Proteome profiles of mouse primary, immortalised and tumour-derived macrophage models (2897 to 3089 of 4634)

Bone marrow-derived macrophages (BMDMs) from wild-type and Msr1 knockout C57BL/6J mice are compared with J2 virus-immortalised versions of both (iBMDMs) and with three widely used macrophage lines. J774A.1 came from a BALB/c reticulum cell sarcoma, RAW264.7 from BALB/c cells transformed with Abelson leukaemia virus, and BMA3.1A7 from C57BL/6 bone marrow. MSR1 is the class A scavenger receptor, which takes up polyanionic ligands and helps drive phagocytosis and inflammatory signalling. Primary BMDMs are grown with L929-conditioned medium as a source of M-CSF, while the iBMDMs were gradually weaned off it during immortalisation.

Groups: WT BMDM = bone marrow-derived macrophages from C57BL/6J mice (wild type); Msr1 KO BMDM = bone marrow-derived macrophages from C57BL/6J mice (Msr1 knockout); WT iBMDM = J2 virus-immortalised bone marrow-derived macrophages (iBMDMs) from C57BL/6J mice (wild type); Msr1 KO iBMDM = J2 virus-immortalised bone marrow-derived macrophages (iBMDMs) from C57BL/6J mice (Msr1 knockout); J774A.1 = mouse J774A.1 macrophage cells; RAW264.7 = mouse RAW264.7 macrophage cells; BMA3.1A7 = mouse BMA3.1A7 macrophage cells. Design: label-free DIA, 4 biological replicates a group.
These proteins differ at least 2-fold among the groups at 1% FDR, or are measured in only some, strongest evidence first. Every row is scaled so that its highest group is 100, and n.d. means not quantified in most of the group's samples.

gene	WT BMDM	Msr1 KO BMDM	WT iBMDM	Msr1 KO iBMDM	J774A.1	RAW264.7	BMA3.1A7
Phka2	100	85	57	16	41	19	33
Rcn1	n.d.	n.d.	50	43	100	89	28
Psme3ip1	46	42	84	46	24	49	100
Sap30bp	28	46	100	92	80	65	82
Golph3	66	69	30	43	100	57	35
Fam32a	72	88	28	56	52	36	100
Praf2	92	100	52	43	43	79	35
Prdx3	45	38	88	100	66	49	58
Tnpo3	42	34	77	82	67	56	100
Thada	n.d.	n.d.	73	86	38	78	100
Rit1	73	64	22	n.d.	100	88	n.d.
Cdc42	97	100	49	60	88	73	34
Tnip1	75	61	40	43	65	100	28
Fus	68	68	49	47	61	48	100
Gna13	91	100	70	67	40	68	34
Sgk3	61	96	17	22	45	100	36
Itgb1bp1	68	100	14	29	39	n.d.	n.d.
Pam16	45	25	53	79	100	46	38
Mpnd	n.d.	n.d.	44	19	n.d.	100	n.d.
Setd3	100	84	30	52	68	48	65
Ociad1	100	87	46	53	78	38	63
Ist1	100	90	51	46	44	56	49
Unc45a	57	52	43	40	100	95	52
Chek1	n.d.	n.d.	27	50	100	20	39
Macroh2a1	100	86	58	74	39	66	53
Rps6ka5	53	49	42	31	38	55	100
Osbp	90	100	48	44	45	69	67
Polr1f	n.d.	n.d.	67	100	87	45	35
Mpdu1	100	80	46	42	40	20	35
Cetn2	51	48	51	39	21	47	100
Rpa3	33	35	39	27	25	30	100
Znf143	52	35	38	19	43	42	100
Samm50	30	34	63	76	100	55	58
Dpp9	56	59	36	34	62	54	100
Nmt1	88	100	50	46	64	73	68
Eif3i	48	55	98	100	71	82	86
Srpk2	53	82	64	60	35	62	100
Tssc4	36	40	62	44	29	47	100
Spdl1	29	n.d.	65	100	52	17	30
Usp9x	89	100	77	58	40	77	39
Sh2b1	40	n.d.	36	25	27	34	100
Naa35	50	53	86	84	40	100	90
Cinp	n.d.	n.d.	100	16	n.d.	36	n.d.
Suv39h1	n.d.	n.d.	26	94	100	27	n.d.
Morc3	49	31	77	59	100	73	64
Plekho1	100	97	33	35	75	56	64
Dffa	56	43	83	100	23	64	71
Dock5	100	80	43	27	n.d.	81	58
Cct3	48	52	88	100	79	88	94
Stat2	100	40	27	15	33	46	n.d.
Atl2	37	53	41	69	100	58	66
Wnk1	95	100	47	43	88	49	53
Clpx	41	45	90	96	100	76	76
IntS13	31	40	59	60	100	79	69
Zdhhc5	93	100	62	31	55	45	35
Lrrc40	36	38	91	100	75	86	91
Sdhaf2	100	22	29	15	n.d.	n.d.	65
Scyl2	87	63	100	80	22	56	44
Ubl7	91	88	46	32	n.d.	31	100
Pnn	46	45	58	80	100	55	72
Ufc1	100	93	41	43	53	50	52
Cep55	28	29	51	62	100	64	65
Pde6d	91	80	56	34	50	100	91
Thoc2	46	46	69	84	100	47	81
Gsk3a	38	29	89	100	79	97	38
Naa15	45	53	81	45	100	80	85
Akt1s1	92	100	92	63	29	43	79
Acot2	41	37	100	94	57	56	28
Gtpbp1	42	40	66	76	71	100	82
Micall2	27	29	n.d.	n.d.	100	18	70
Znf638	43	56	69	100	98	91	80
Dpagt1	100	38	12	n.d.	n.d.	8	n.d.
Cdkn1b	100	57	20	n.d.	35	54	58
Mef2a	77	83	10	n.d.	58	38	100
Pusl1	28	42	62	100	19	37	39
Ago2	69	88	100	84	75	89	39
Casp3	78	47	79	36	97	100	97
Atad5	n.d.	n.d.	31	57	100	26	55
Foxp1	36	25	30	34	32	46	100
Ppfibp1	47	73	63	100	28	51	33
Stoml2	50	45	90	88	73	100	72
Fxn	36	33	36	33	26	33	100
Zfp62	n.d.	n.d.	25	15	100	60	26
Rexo2	97	91	44	69	43	100	82
Ptpn12	99	100	47	38	57	52	51
Mto1	n.d.	n.d.	70	100	28	31	72
Ndufs5	56	45	100	76	65	73	26
Golga4	96	100	30	55	46	76	31
Nit1	76	84	58	39	37	44	100
Zfr	44	39	76	74	100	66	87
Tmem129	n.d.	n.d.	20	40	100	26	n.d.
Dock3	n.d.	n.d.	100	24	n.d.	n.d.	n.d.
Cep43	n.d.	n.d.	100	58	32	28	48
Smc3	45	43	59	66	100	67	67
Atf6	n.d.	n.d.	n.d.	19	100	44	40
Abca9	23	n.d.	n.d.	n.d.	n.d.	n.d.	100
Adam15	61	71	32	33	100	42	31
Bcs1l	n.d.	n.d.	100	89	88	25	73
Ddhd2	91	100	37	44	35	82	37
Fam234a	97	100	52	43	71	45	22
Rprd2	36	41	83	41	72	75	100
Ptgr2	69	65	100	57	33	78	40
Ascc3	85	91	68	79	22	100	36
Sptlc2	50	74	35	100	76	33	48
Erbin	93	100	46	42	59	36	39
Wdr44	91	100	33	n.d.	24	50	n.d.
Vti1a	100	87	41	35	40	50	42
Gse1	n.d.	n.d.	65	52	22	47	100
Phf21a	n.d.	n.d.	60	17	n.d.	100	n.d.
Icam2	28	30	25	100	42	n.d.	37
Nup42	31	28	78	100	58	88	65
Avl9	n.d.	100	59	35	21	43	48
Fntb	91	86	41	43	n.d.	17	100
Agpat4	24	39	18	43	100	55	41
Klhl42	n.d.	n.d.	17	57	100	52	55
Dnmt3b	n.d.	n.d.	20	28	64	n.d.	100
Strn	96	100	46	38	64	55	65
Adap2	100	96	n.d.	n.d.	n.d.	n.d.	14
Emc8	48	50	86	100	93	80	41
Txnl1	59	69	90	100	46	92	83
Mtatp8	100	88	81	48	35	46	87
Rasal3	43	56	n.d.	49	100	21	n.d.
Cpne8	n.d.	n.d.	n.d.	n.d.	100	29	n.d.
Mat2a	44	51	65	100	72	58	84
Hspa4	68	71	88	100	58	77	48
Eif4b	35	38	43	48	49	44	100
Eloa	78	79	66	44	100	69	97
Atf1/Creb1	53	40	43	50	97	61	100
Eef1b	46	44	56	61	62	59	100
Cdyl	n.d.	23	23	28	100	30	n.d.
Cog6	82	100	64	32	52	51	46
Mrpl47	37	35	97	81	100	77	39
Zranb2	40	50	100	97	86	92	70
H1-2	90	85	38	52	42	51	100
Txndc5	63	72	64	82	99	100	41
Q922M7	n.d.	n.d.	96	23	83	95	100
Hars1	48	54	88	92	57	100	96
Strn4	90	100	43	40	39	54	59
Tbc1d2	93	100	35	30	n.d.	69	n.d.
Sart3	46	54	100	87	80	98	89
Poldip3	37	35	77	74	100	63	88
Ubxn4	92	96	55	100	88	70	43
Ppp1r10	41	43	83	75	70	70	100
Plekha1	74	n.d.	48	49	25	100	24
Hkdc1	100	73	22	27	18	27	34
Gpd2	52	46	33	69	100	81	59
Tpr	45	44	69	92	100	58	68
Ptp4a2/Ptp4a1	100	97	25	73	59	28	39
Mix23	48	31	100	83	50	88	90
Stx16	100	95	47	29	54	59	59
Dusp3	91	100	94	83	62	74	32
Recql	25	44	41	86	60	60	100
Papss1	95	100	41	36	58	62	88
Prune1	88	96	100	48	33	78	43
Tbc1d22a	96	100	61	55	38	55	45
Fdxr	44	42	76	94	85	100	56
Hpf1	35	43	46	38	40	100	42
Vgll4	n.d.	n.d.	15	n.d.	n.d.	n.d.	100
Larp1	41	48	85	100	65	95	44
Psip1	35	38	49	61	85	65	100
Rpl13a	49	57	54	45	63	47	100
Surf4	92	100	37	52	96	80	43
Chrac1	35	47	96	100	97	65	75
Wasl	100	99	42	31	69	54	37
Idi1	37	28	99	100	88	60	57
Fchsd1	100	58	n.d.	32	n.d.	13	n.d.
Pex16	81	100	67	33	52	67	76
Clint1	100	92	51	54	49	59	66
Adprs	86	88	89	81	42	91	100
Tstd3	100	50	38	21	n.d.	28	49
Gga2	58	68	100	65	33	48	38
Tmub1	84	100	20	29	n.d.	30	68
Qtrt2	n.d.	n.d.	97	97	32	75	100
Agap3	100	92	56	62	45	85	45
Q80WR5	88	73	73	90	50	100	24
Mrpl13	45	47	96	100	91	62	67
Ncapd2	34	43	100	65	74	64	71
Trim27	n.d.	n.d.	26	100	90	44	n.d.
Nsa2	36	35	65	91	93	48	100
Mlec	87	100	43	42	69	55	56
Ccdc93	98	100	81	70	40	73	49
Apmap	42	52	52	39	100	41	68
Apip	72	64	100	37	48	48	41
Eif3h	47	57	80	100	69	79	87
Pcif1	72	65	36	14	51	55	100
Fam20c	100	n.d.	n.d.	n.d.	63	27	n.d.
Pfn1	100	89	49	45	64	66	74
Ctcf	36	36	57	66	100	60	62
Ecd	n.d.	n.d.	58	100	26	20	61
Apoe	100	95	13	40	n.d.	n.d.	n.d.
Actr2	87	91	59	77	100	59	47
RO60	32	30	48	68	31	100	51
Dhfr	36	46	74	63	88	100	83